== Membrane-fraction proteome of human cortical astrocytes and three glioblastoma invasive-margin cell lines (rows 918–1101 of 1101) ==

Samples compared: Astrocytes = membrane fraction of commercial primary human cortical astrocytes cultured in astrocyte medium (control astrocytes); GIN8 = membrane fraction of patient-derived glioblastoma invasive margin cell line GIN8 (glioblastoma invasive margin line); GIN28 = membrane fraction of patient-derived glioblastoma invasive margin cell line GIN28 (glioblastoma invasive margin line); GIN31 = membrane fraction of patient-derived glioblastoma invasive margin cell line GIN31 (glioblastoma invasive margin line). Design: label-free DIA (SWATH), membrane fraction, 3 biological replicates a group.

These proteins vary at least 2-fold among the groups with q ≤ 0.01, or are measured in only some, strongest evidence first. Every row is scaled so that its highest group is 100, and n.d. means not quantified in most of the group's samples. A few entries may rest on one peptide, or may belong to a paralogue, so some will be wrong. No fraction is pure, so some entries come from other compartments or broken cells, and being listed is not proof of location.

• TMEM11, Transmembrane protein 11, mitochondrial [P17152]	Astrocytes = 100, GIN8 = 77, GIN28 = 79, GIN31 = 42
• PAFAH1B3, Platelet-activating factor acetylhydrolase IB subunit alpha1 [Q15102]	Astrocytes = 44, GIN8 = 61, GIN28 = 61, GIN31 = 100
• VAT1, Synaptic vesicle membrane protein VAT-1 homolog [Q99536]	Astrocytes = 47, GIN8 = 100, GIN28 = 61, GIN31 = 49
• MT-CO2, Cytochrome c oxidase subunit 2 [P00403]	Astrocytes = 100, GIN8 = 54, GIN28 = 73, GIN31 = 43
• EFNB1, Ephrin-B1 [P98172]	Astrocytes = n.d., GIN8 = 43, GIN28 = n.d., GIN31 = 100
• MTCH1, Mitochondrial carrier homolog 1 [Q9NZJ7]	Astrocytes = 69, GIN8 = 100, GIN28 = 42, GIN31 = 45
• APOBEC3C, DNA dC->dU-editing enzyme APOBEC-3C [Q9NRW3]	Astrocytes = 66, GIN8 = 100, GIN28 = 43, GIN31 = n.d.
• OSTF1, Osteoclast-stimulating factor 1 [Q92882]	Astrocytes = 57, GIN8 = 56, GIN28 = 43, GIN31 = 100
• TSPO, Translocator protein [P30536]	Astrocytes = 93, GIN8 = 78, GIN28 = 47, GIN31 = 100
• RBBP7, Histone-binding protein RBBP7 [Q16576]	Astrocytes = 61, GIN8 = 88, GIN28 = 100, GIN31 = 46
• GAPVD1, GTPase-activating protein and VPS9 domain-containing protein 1 [Q14C86]	Astrocytes = n.d., GIN8 = 100, GIN28 = 45, GIN31 = n.d.
• PGRMC2, Membrane-associated progesterone receptor component 2 [O15173]	Astrocytes = 73, GIN8 = 49, GIN28 = 57, GIN31 = 100
• EIF4B, Eukaryotic translation initiation factor 4B [P23588]	Astrocytes = 46, GIN8 = 79, GIN28 = 100, GIN31 = 58
• TMEM97, Sigma intracellular receptor 2 [Q5BJF2]	Astrocytes = 81, GIN8 = 100, GIN28 = 80, GIN31 = 47
• DHX15, ATP-dependent RNA helicase DHX15 [O43143]	Astrocytes = 100, GIN8 = 76, GIN28 = 100, GIN31 = 50
• MPZL1, Myelin protein zero-like protein 1 [O95297]	Astrocytes = 51, GIN8 = 100, GIN28 = 46, GIN31 = 83
• LRP10, Low-density lipoprotein receptor-related protein 10 [Q7Z4F1]	Astrocytes = n.d., GIN8 = 46, GIN28 = n.d., GIN31 = 100
• CHD4, Chromodomain-helicase-DNA-binding protein 4 [Q14839]	Astrocytes = 100, GIN8 = 43, GIN28 = 64, GIN31 = n.d.
• ACBD5, Acyl-CoA-binding domain-containing protein 5 [Q5T8D3]	Astrocytes = 57, GIN8 = 100, GIN28 = 46, GIN31 = 82
• CDS2, Phosphatidate cytidylyltransferase 2 [O95674]	Astrocytes = 95, GIN8 = 100, GIN28 = 48, GIN31 = 96
• ATP9A, Probable phospholipid-transporting ATPase IIA [O75110]	Astrocytes = n.d., GIN8 = 35, GIN28 = n.d., GIN31 = 100
• PSMB8, Proteasome subunit beta type-8 [P28062]	Astrocytes = 46, GIN8 = 80, GIN28 = 100, GIN31 = 48
• DOCK1, Dedicator of cytokinesis protein 1 [Q14185]	Astrocytes = 84, GIN8 = 100, GIN28 = 43, GIN31 = 55
• STIP1, Stress-induced-phosphoprotein 1 [P31948]	Astrocytes = 48, GIN8 = 71, GIN28 = 100, GIN31 = 48
• PURA, Transcriptional activator protein Pur-alpha [Q00577]	Astrocytes = 47, GIN8 = 96, GIN28 = 100, GIN31 = 68
• HMBS, Porphobilinogen deaminase [P08397]	Astrocytes = n.d., GIN8 = 44, GIN28 = 100, GIN31 = n.d.
• SLC25A24, Mitochondrial adenyl nucleotide antiporter SLC25A24 [Q6NUK1]	Astrocytes = 66, GIN8 = 100, GIN28 = 45, GIN31 = 74
• PIGU, GPI-anchor transamidase component PIGU [Q9H490]	Astrocytes = 48, GIN8 = 85, GIN28 = 61, GIN31 = 100
• DIAPH1, Protein diaphanous homolog 1 [O60610]	Astrocytes = 48, GIN8 = 100, GIN28 = 72, GIN31 = 79
• PTPN9, Tyrosine-protein phosphatase non-receptor type 9 [P43378]	Astrocytes = 82, GIN8 = 100, GIN28 = 49, GIN31 = 82
• PFAS, Phosphoribosylformylglycinamidine synthase [O15067]	Astrocytes = 78, GIN8 = 58, GIN28 = 100, GIN31 = 47
• ACOX1, Peroxisomal acyl-coenzyme A oxidase 1 [Q15067]	Astrocytes = 100, GIN8 = 52, GIN28 = 63, GIN31 = 45
• FYN, Tyrosine-protein kinase Fyn [P06241]	Astrocytes = 71, GIN8 = 55, GIN28 = 100, GIN31 = 48
• ARMCX3, Armadillo repeat-containing X-linked protein 3 [Q9UH62]	Astrocytes = 48, GIN8 = 100, GIN28 = 65, GIN31 = 87
• KRIT1, Krev interaction trapped protein 1 [O00522]	Astrocytes = 45, GIN8 = 69, GIN28 = n.d., GIN31 = 100
• EPHA2, Ephrin type-A receptor 2 [P29317]	Astrocytes = 49, GIN8 = 70, GIN28 = 63, GIN31 = 100
• APOE, Apolipoprotein E [P02649]	Astrocytes = 100, GIN8 = 46, GIN28 = n.d., GIN31 = 85
• PSMB1, Proteasome subunit beta type-1 [P20618]	Astrocytes = 69, GIN8 = 61, GIN28 = 100, GIN31 = 48
• KIF5B, Kinesin-1 heavy chain [P33176]	Astrocytes = 59, GIN8 = 100, GIN28 = 54, GIN31 = 47
• CUX1, Protein CASP [Q13948]	Astrocytes = 76, GIN8 = 78, GIN28 = 43, GIN31 = 100
• ATP5ME, ATP synthase F(0) complex subunit e, mitochondrial [P56385]	Astrocytes = 100, GIN8 = 75, GIN28 = 76, GIN31 = 46
• MTHFD1L, Monofunctional C1-tetrahydrofolate synthase, mitochondrial [Q6UB35]	Astrocytes = 100, GIN8 = 46, GIN28 = 56, GIN31 = 55
• LSM4, U6 snRNA-associated Sm-like protein LSm4 [Q9Y4Z0]	Astrocytes = 96, GIN8 = 83, GIN28 = 100, GIN31 = 45
• PMM2, Phosphomannomutase 2 [O15305]	Astrocytes = 57, GIN8 = 45, GIN28 = 100, GIN31 = 63
• TMEM192, Transmembrane protein 192 [Q8IY95]	Astrocytes = 62, GIN8 = 43, GIN28 = n.d., GIN31 = 100
• FH, Fumarate hydratase, mitochondrial [P07954]	Astrocytes = 79, GIN8 = 88, GIN28 = 46, GIN31 = 100
• SPRYD4, SPRY domain-containing protein 4 [Q8WW59]	Astrocytes = 67, GIN8 = 49, GIN28 = 100, GIN31 = 44
• GYG1, Glycogenin-1 [P46976]	Astrocytes = 90, GIN8 = 52, GIN28 = 49, GIN31 = 100
• CKAP5, Cytoskeleton-associated protein 5 [Q14008]	Astrocytes = 57, GIN8 = 68, GIN28 = 47, GIN31 = 100
• MTHFD2, Bifunctional methylenetetrahydrofolate dehydrogenase/cyclohydrolase, mitochondrial [P13995]	Astrocytes = 72, GIN8 = 47, GIN28 = 100, GIN31 = n.d.
• CBR1, Carbonyl reductase [NADPH] 1 [P16152]	Astrocytes = 48, GIN8 = 99, GIN28 = 100, GIN31 = 57
• MECR, Enoyl-[acyl-carrier-protein] reductase, mitochondrial [Q9BV79]	Astrocytes = 100, GIN8 = 68, GIN28 = 48, GIN31 = 48
• PSEN1, Presenilin-1 [P49768]	Astrocytes = 92, GIN8 = 100, GIN28 = 47, GIN31 = 99
• NDUFA6, NADH dehydrogenase [ubiquinone] 1 alpha subcomplex subunit 6 [P56556]	Astrocytes = 100, GIN8 = 48, GIN28 = 59, GIN31 = 63
• PDXK, Pyridoxal kinase [O00764]	Astrocytes = 65, GIN8 = 100, GIN28 = 47, GIN31 = 91
• TUBB2A, Tubulin beta-2A chain [Q13885]	Astrocytes = 100, GIN8 = 47, GIN28 = 53, GIN31 = 50
• ITM2C, Integral membrane protein 2C [Q9NQX7]	Astrocytes = 46, GIN8 = 100, GIN28 = n.d., GIN31 = n.d.
• RAD23A, UV excision repair protein RAD23 homolog A [P54725]	Astrocytes = n.d., GIN8 = 66, GIN28 = 48, GIN31 = 100
• COX6C, Cytochrome c oxidase subunit 6C [P09669]	Astrocytes = 100, GIN8 = 47, GIN28 = 74, GIN31 = 51
• BCL2L1, Bcl-2-like protein 1 [Q07817]	Astrocytes = 90, GIN8 = 59, GIN28 = 47, GIN31 = 100
• LACTB, Serine beta-lactamase-like protein LACTB, mitochondrial [P83111]	Astrocytes = 46, GIN8 = 100, GIN28 = 67, GIN31 = 67
• ME3, NADP-dependent malic enzyme, mitochondrial [Q16798]	Astrocytes = 100, GIN8 = n.d., GIN28 = 59, GIN31 = 47
• GOT2, Aspartate aminotransferase, mitochondrial [P00505]	Astrocytes = 100, GIN8 = 49, GIN28 = 51, GIN31 = 73
• RETSAT, All-trans-retinol 13,14-reductase [Q6NUM9]	Astrocytes = 45, GIN8 = 87, GIN28 = 55, GIN31 = 100
• PPA1, Inorganic pyrophosphatase [Q15181]	Astrocytes = 100, GIN8 = 49, GIN28 = 89, GIN31 = 57
• PTGES3, Prostaglandin E synthase 3 [Q15185]	Astrocytes = 69, GIN8 = 63, GIN28 = 100, GIN31 = 50
• GOLGA5, Golgin subfamily A member 5 [Q8TBA6]	Astrocytes = 63, GIN8 = 66, GIN28 = 47, GIN31 = 100
• SERF2, Small EDRK-rich factor 2 [P84101]	Astrocytes = 52, GIN8 = 100, GIN28 = 49, GIN31 = 97
• LIPA, Lysosomal acid lipase/cholesteryl ester hydrolase [P38571]	Astrocytes = 47, GIN8 = 76, GIN28 = 51, GIN31 = 100
• TBRG4, FAST kinase domain-containing protein 4 [Q969Z0]	Astrocytes = 57, GIN8 = 70, GIN28 = 49, GIN31 = 100
• EIF5A, Eukaryotic translation initiation factor 5A-1 [P63241]	Astrocytes = 49, GIN8 = 73, GIN28 = 100, GIN31 = 54
• PPP1R7, Protein phosphatase 1 regulatory subunit 7 [Q15435]	Astrocytes = 100, GIN8 = 69, GIN28 = 80, GIN31 = 47
• WLS, Protein wntless homolog [Q5T9L3]	Astrocytes = 100, GIN8 = 46, GIN28 = 45, GIN31 = 63
• LTA4H, Leukotriene A-4 hydrolase [P09960]	Astrocytes = 81, GIN8 = 76, GIN28 = 100, GIN31 = 49
• CACNA2D1, Voltage-dependent calcium channel subunit alpha-2/delta-1 [P54289]	Astrocytes = 80, GIN8 = n.d., GIN28 = 40, GIN31 = 100
• CLIC4, Chloride intracellular channel protein 4 [Q9Y696]	Astrocytes = 48, GIN8 = 71, GIN28 = 83, GIN31 = 100
• GTPBP4, GTP-binding protein 4 [Q9BZE4]	Astrocytes = 100, GIN8 = 53, GIN28 = 46, GIN31 = 47
• ECI1, Enoyl-CoA delta isomerase 1, mitochondrial [P42126]	Astrocytes = 100, GIN8 = 53, GIN28 = 48, GIN31 = 57
• YES1, Tyrosine-protein kinase Yes [P07947]	Astrocytes = 100, GIN8 = 73, GIN28 = 61, GIN31 = 50
• PIN4, Peptidyl-prolyl cis-trans isomerase NIMA-interacting 4 [Q9Y237]	Astrocytes = 47, GIN8 = 100, GIN28 = 50, GIN31 = 70
• AIG1, Androgen-induced gene 1 protein [Q9NVV5]	Astrocytes = 100, GIN8 = 82, GIN28 = 48, GIN31 = n.d.
• NEXN, Nexilin [Q0ZGT2]	Astrocytes = 97, GIN8 = 69, GIN28 = 46, GIN31 = 100
• APRT, Adenine phosphoribosyltransferase [P07741]	Astrocytes = 100, GIN8 = 48, GIN28 = 72, GIN31 = 73
• FMNL1, Formin-like protein 1 [O95466]	Astrocytes = n.d., GIN8 = 100, GIN28 = n.d., GIN31 = 39
• GSTM2, Glutathione S-transferase Mu 2 [P28161]	Astrocytes = 54, GIN8 = 100, GIN28 = 48, GIN31 = n.d.
• PSMD13, 26S proteasome non-ATPase regulatory subunit 13 [Q9UNM6]	Astrocytes = 72, GIN8 = 54, GIN28 = 100, GIN31 = 48
• ATP5F1C, ATP synthase F(1) complex subunit gamma, mitochondrial [P36542]	Astrocytes = 100, GIN8 = 72, GIN28 = 74, GIN31 = 48
• COX7C, Cytochrome c oxidase subunit 7C, mitochondrial [P15954]	Astrocytes = n.d., GIN8 = 48, GIN28 = 100, GIN31 = 51
• H6PD, GDH/6PGL endoplasmic bifunctional protein [O95479]	Astrocytes = 100, GIN8 = 50, GIN28 = 85, GIN31 = 82
• CPD, Carboxypeptidase D [O75976]	Astrocytes = 84, GIN8 = 67, GIN28 = 47, GIN31 = 100
• PSMD3, 26S proteasome non-ATPase regulatory subunit 3 [O43242]	Astrocytes = 70, GIN8 = 63, GIN28 = 100, GIN31 = 47
• LUM, Lumican [P51884]	Astrocytes = n.d., GIN8 = 100, GIN28 = 47, GIN31 = n.d.
• UBA2, SUMO-activating enzyme subunit 2 [Q9UBT2]	Astrocytes = 78, GIN8 = 48, GIN28 = 100, GIN31 = 83
• UFM1, Ubiquitin-fold modifier 1 [P61960]	Astrocytes = 58, GIN8 = 49, GIN28 = 81, GIN31 = 100
• MCCC1, Methylcrotonoyl-CoA carboxylase subunit alpha, mitochondrial [Q96RQ3]	Astrocytes = 73, GIN8 = 100, GIN28 = 55, GIN31 = 48
• UQCRH, Cytochrome b-c1 complex subunit 6, mitochondrial [P07919]	Astrocytes = n.d., GIN8 = 48, GIN28 = 100, GIN31 = 70
• RARS1, Arginine--tRNA ligase, cytoplasmic [P54136]	Astrocytes = 69, GIN8 = 74, GIN28 = 100, GIN31 = 49
• REXO4, RNA exonuclease 4 [Q9GZR2]	Astrocytes = n.d., GIN8 = 48, GIN28 = 100, GIN31 = n.d.
• PTPRG, Receptor-type tyrosine-protein phosphatase gamma [P23470]	Astrocytes = 49, GIN8 = 71, GIN28 = 100, GIN31 = 77
• NARS2, Asparaginyl-tRNA synthetase [Q96I59]	Astrocytes = 79, GIN8 = 50, GIN28 = 100, GIN31 = 72
• SDHB, Succinate dehydrogenase [ubiquinone] iron-sulfur subunit, mitochondrial [P21912]	Astrocytes = 88, GIN8 = 49, GIN28 = 100, GIN31 = 82
• PEX11B, Peroxisomal membrane protein 11B [O96011]	Astrocytes = 100, GIN8 = 50, GIN28 = n.d., GIN31 = 52
• CORO1B, Coronin-1B [Q9BR76]	Astrocytes = 100, GIN8 = 49, GIN28 = 71, GIN31 = 77
• NMI, N-myc-interactor [Q13287]	Astrocytes = n.d., GIN8 = 56, GIN28 = 100, GIN31 = n.d.
• RPS4Y1, Small ribosomal subunit protein eS4, Y isoform 1 [P22090]	Astrocytes = 100, GIN8 = n.d., GIN28 = 53, GIN31 = n.d.
• MSI2, RNA-binding protein Musashi homolog 2 [Q96DH6]	Astrocytes = 100, GIN8 = 53, GIN28 = 49, GIN31 = n.d.
• TIMP3, Metalloproteinase inhibitor 3 [P35625]	Astrocytes = 100, GIN8 = 69, GIN28 = 42, GIN31 = n.d.
• CST3, Cystatin-C [P01034]	Astrocytes = 50, GIN8 = 70, GIN28 = n.d., GIN31 = 100
• ATRAID, All-trans retinoic acid-induced differentiation factor [Q6UW56]	Astrocytes = n.d., GIN8 = 57, GIN28 = n.d., GIN31 = 100
• SLC7A11, Cystine/glutamate transporter [Q9UPY5]	Astrocytes = 56, GIN8 = 100, GIN28 = 60, GIN31 = n.d.
• PACSIN3, Protein kinase C and casein kinase substrate in neurons protein 3 [Q9UKS6]	Astrocytes = 98, GIN8 = 100, GIN28 = 53, GIN31 = n.d.
• SPTLC3, Serine palmitoyltransferase 3 [Q9NUV7]	Astrocytes = n.d., GIN8 = 95, GIN28 = 53, GIN31 = 100
• LOXL1, Lysyl oxidase homolog 1 [Q08397]	Astrocytes = n.d., GIN8 = 48, GIN28 = 83, GIN31 = 100
• SNRPA, U1 small nuclear ribonucleoprotein A [P09012]	Astrocytes = 100, GIN8 = 45, GIN28 = 55, GIN31 = n.d.
• PLA2G4A, Cytosolic phospholipase A2 [P47712]	Astrocytes = 100, GIN8 = 59, GIN28 = 45, GIN31 = n.d.
• EXTL2, Exostosin-like 2 [Q9UBQ6]	Astrocytes = 60, GIN8 = 100, GIN28 = 54, GIN31 = n.d.
• BST1, ADP-ribosyl cyclase/cyclic ADP-ribose hydrolase 2 [Q10588]	Astrocytes = 100, GIN8 = 54, GIN28 = n.d., GIN31 = n.d.
• GPT2, Alanine aminotransferase 2 [Q8TD30]	Astrocytes = 47, GIN8 = 54, GIN28 = 100, GIN31 = n.d.
• COMMD9, COMM domain-containing protein 9 [Q9P000]	Astrocytes = n.d., GIN8 = 51, GIN28 = 100, GIN31 = n.d.
• PTK7, Inactive tyrosine-protein kinase 7 [Q13308]	Astrocytes = 62, GIN8 = 100, GIN28 = 64, GIN31 = n.d.
• LRRC8C, Volume-regulated anion channel subunit LRRC8C [Q8TDW0]	Astrocytes = 100, GIN8 = 58, GIN28 = n.d., GIN31 = n.d.
• RAB29, Ras-related protein Rab-7L1 [O14966]	Astrocytes = n.d., GIN8 = 100, GIN28 = n.d., GIN31 = 63
• DVL2, Segment polarity protein dishevelled homolog DVL-2 [O14641]	Astrocytes = n.d., GIN8 = 69, GIN28 = 100, GIN31 = n.d.
• CKB, Creatine kinase B-type [P12277]	Astrocytes = 71, GIN8 = n.d., GIN28 = n.d., GIN31 = 100
• CAV2, Caveolin-2 [P51636]	Astrocytes = 81, GIN8 = 54, GIN28 = n.d., GIN31 = 100
• CAVIN3, Caveolae-associated protein 3 [Q969G5]	Astrocytes = 60, GIN8 = 100, GIN28 = n.d., GIN31 = n.d.
• SMURF2, E3 ubiquitin-protein ligase SMURF2 [Q9HAU4]	Astrocytes = 100, GIN8 = 58, GIN28 = n.d., GIN31 = 69
• FKBP11, Peptidyl-prolyl cis-trans isomerase FKBP11 [Q9NYL4]	Astrocytes = 100, GIN8 = n.d., GIN28 = 67, GIN31 = 52
• TENM2, Teneurin-2 [Q9NT68]	Astrocytes = n.d., GIN8 = 72, GIN28 = n.d., GIN31 = 100
• PXK, PX domain-containing protein kinase-like protein [Q7Z7A4]	Astrocytes = n.d., GIN8 = 73, GIN28 = 100, GIN31 = 65
• QSOX1, Sulfhydryl oxidase 1 [O00391]	Astrocytes = 89, GIN8 = 64, GIN28 = n.d., GIN31 = 100
• H1-0, Histone H1.0 [P07305]	Astrocytes = 100, GIN8 = 74, GIN28 = n.d., GIN31 = n.d.
• TSPAN14, Tetraspanin-14 [Q8NG11]	Astrocytes = 100, GIN8 = 60, GIN28 = n.d., GIN31 = n.d.
• ATP2B3, Plasma membrane calcium-transporting ATPase 3 [Q16720]	Astrocytes = n.d., GIN8 = 54, GIN28 = 92, GIN31 = 100
• GPX7, Glutathione peroxidase 7 [Q96SL4]	Astrocytes = 69, GIN8 = 100, GIN28 = 71, GIN31 = n.d.
• RAB34, Ras-related protein Rab-34 [Q9BZG1]	Astrocytes = 81, GIN8 = 100, GIN28 = n.d., GIN31 = 71
• GPNMB, Transmembrane glycoprotein NMB [Q14956]	Astrocytes = n.d., GIN8 = 87, GIN28 = n.d., GIN31 = 100
• SEC14L2, SEC14-like protein 2 [O76054]	Astrocytes = 78, GIN8 = 100, GIN28 = n.d., GIN31 = n.d.
• HSP90AB2P, Putative heat shock protein HSP 90-beta 2 [Q58FF8]	Astrocytes = 66, GIN8 = 100, GIN28 = n.d., GIN31 = n.d.
• ALG10/ALG10B, Dol-P-Glc:Glc(2)Man(9)GlcNAc(2)-PP-Dol alpha-1,2-glucosyltransferase [Q5BKT4]	Astrocytes = n.d., GIN8 = n.d., GIN28 = 100, GIN31 = 68
• NENF, Neudesin [Q9UMX5]	Astrocytes = n.d., GIN8 = 100, GIN28 = n.d., GIN31 = 80
• ABCD1, ATP-binding cassette sub-family D member 1 [P33897]	Astrocytes = 78, GIN8 = 100, GIN28 = n.d., GIN31 = n.d.
• ENG, Endoglin [P17813]	Astrocytes = n.d., GIN8 = 92, GIN28 = n.d., GIN31 = 100
• SUMO1, Small ubiquitin-related modifier 1 [P63165]	Astrocytes = n.d., GIN8 = 100, GIN28 = 74, GIN31 = n.d.
• QTRT1, Queuine tRNA-ribosyltransferase catalytic subunit 1 [Q9BXR0]	Astrocytes = n.d., GIN8 = 76, GIN28 = 100, GIN31 = n.d.
• ERAP2, Endoplasmic reticulum aminopeptidase 2 [Q6P179]	Astrocytes = 100, GIN8 = n.d., GIN28 = n.d., GIN31 = 77
• PDLIM4, PDZ and LIM domain protein 4 [P50479]	Astrocytes = 100, GIN8 = 81, GIN28 = n.d., GIN31 = n.d.
• UBE2D1/UBE2D4, Ubiquitin-conjugating enzyme E2 D1 [P51668]	Astrocytes = 100, GIN8 = 80, GIN28 = 82, GIN31 = n.d.
• TP53I11, Tumor protein p53-inducible protein 11 [O14683]	Astrocytes = n.d., GIN8 = 94, GIN28 = 100, GIN31 = n.d.
• TMEM38B, Trimeric intracellular cation channel type B [Q9NVV0]	Astrocytes = n.d., GIN8 = 100, GIN28 = n.d., GIN31 = 83
• PPP4C, Serine/threonine-protein phosphatase 4 catalytic subunit [P60510]	Astrocytes = 97, GIN8 = 79, GIN28 = 100, GIN31 = n.d.
• ADAMTS1, A disintegrin and metalloproteinase with thrombospondin motifs 1 [Q9UHI8]	Astrocytes = n.d., GIN8 = n.d., GIN28 = 85, GIN31 = 100
• STEAP2, Metalloreductase STEAP2 [Q8NFT2]	Astrocytes = n.d., GIN8 = 86, GIN28 = n.d., GIN31 = 100
• DENR, Density-regulated protein [O43583]	Astrocytes = 96, GIN8 = 85, GIN28 = 100, GIN31 = n.d.
• OAS3, 2'-5'-oligoadenylate synthase 3 [Q9Y6K5]	Astrocytes = n.d., GIN8 = 89, GIN28 = 100, GIN31 = n.d.
• MYEF2, Myelin expression factor 2 [Q9P2K5]	Astrocytes = 100, GIN8 = n.d., GIN28 = n.d., GIN31 = 91
• CCDC167, Coiled-coil domain-containing protein 167 [Q9P0B6]	Astrocytes = n.d., GIN8 = n.d., GIN28 = 100, GIN31 = n.d.
• NME4, Nucleoside diphosphate kinase, mitochondrial [O00746]	Astrocytes = 100, GIN8 = n.d., GIN28 = n.d., GIN31 = n.d.
• AIFM2, Ferroptosis suppressor protein 1 [Q9BRQ8]	Astrocytes = n.d., GIN8 = 100, GIN28 = n.d., GIN31 = n.d.
• ZP4, Zona pellucida sperm-binding protein 4 [Q12836]	Astrocytes = n.d., GIN8 = 100, GIN28 = n.d., GIN31 = n.d.
• CPVL, Probable serine carboxypeptidase CPVL [Q9H3G5]	Astrocytes = n.d., GIN8 = 100, GIN28 = n.d., GIN31 = n.d.
• ECM1, Extracellular matrix protein 1 [Q16610]	Astrocytes = n.d., GIN8 = 100, GIN28 = n.d., GIN31 = n.d.
• NRCAM, Neuronal cell adhesion molecule [Q92823]	Astrocytes = 100, GIN8 = n.d., GIN28 = n.d., GIN31 = n.d.
• PLAT, Tissue-type plasminogen activator [P00750]	Astrocytes = 100, GIN8 = n.d., GIN28 = n.d., GIN31 = n.d.
• FLRT2, Leucine-rich repeat transmembrane protein FLRT2 [O43155]	Astrocytes = n.d., GIN8 = n.d., GIN28 = n.d., GIN31 = 100
• ABAT, 4-aminobutyrate aminotransferase, mitochondrial [P80404]	Astrocytes = 100, GIN8 = n.d., GIN28 = n.d., GIN31 = n.d.
• EPB41L3, Band 4.1-like protein 3 [Q9Y2J2]	Astrocytes = 100, GIN8 = n.d., GIN28 = n.d., GIN31 = n.d.
• GBP2, Guanylate-binding protein 2 [P32456]	Astrocytes = n.d., GIN8 = 100, GIN28 = n.d., GIN31 = n.d.
• TMEM35A, Novel acetylcholine receptor chaperone [Q53FP2]	Astrocytes = 100, GIN8 = n.d., GIN28 = n.d., GIN31 = n.d.
• LOXL3, Lysyl oxidase homolog 3 [P58215]	Astrocytes = n.d., GIN8 = n.d., GIN28 = 100, GIN31 = n.d.
• ASS1, Argininosuccinate synthase [P00966]	Astrocytes = n.d., GIN8 = n.d., GIN28 = n.d., GIN31 = 100
• LYN, Tyrosine-protein kinase Lyn [P07948]	Astrocytes = n.d., GIN8 = 100, GIN28 = n.d., GIN31 = n.d.
• CHI3L1, Chitinase-3-like protein 1 [P36222]	Astrocytes = n.d., GIN8 = n.d., GIN28 = n.d., GIN31 = 100
• CDCP1, CUB domain-containing protein 1 [Q9H5V8]	Astrocytes = 100, GIN8 = n.d., GIN28 = n.d., GIN31 = n.d.
• SGCD, Delta-sarcoglycan [Q92629]	Astrocytes = n.d., GIN8 = n.d., GIN28 = n.d., GIN31 = 100
• L1CAM, Neural cell adhesion molecule L1 [P32004]	Astrocytes = n.d., GIN8 = 100, GIN28 = n.d., GIN31 = n.d.
• KYNU, Kynureninase [Q16719]	Astrocytes = n.d., GIN8 = 100, GIN28 = n.d., GIN31 = n.d.
• CRYAB, Alpha-crystallin B chain [P02511]	Astrocytes = n.d., GIN8 = n.d., GIN28 = n.d., GIN31 = 100
• WDR70, WD repeat-containing protein 70 [Q9NW82]	Astrocytes = n.d., GIN8 = n.d., GIN28 = 100, GIN31 = n.d.
• NME3, Nucleoside diphosphate kinase 3 [Q13232]	Astrocytes = 100, GIN8 = n.d., GIN28 = n.d., GIN31 = n.d.
• HLA-DRB1, HLA class II histocompatibility antigen, DRB1 beta chain [P01911]	Astrocytes = 100, GIN8 = n.d., GIN28 = n.d., GIN31 = n.d.
• IL13RA2, Interleukin-13 receptor subunit alpha-2 [Q14627]	Astrocytes = n.d., GIN8 = n.d., GIN28 = n.d., GIN31 = 100
• STOML1, Stomatin-like protein 1 [Q9UBI4]	Astrocytes = n.d., GIN8 = n.d., GIN28 = 100, GIN31 = n.d.
• TUSC3, Dolichyl-diphosphooligosaccharide--protein glycosyltransferase subunit TUSC3 [Q13454]	Astrocytes = 100, GIN8 = n.d., GIN28 = n.d., GIN31 = n.d.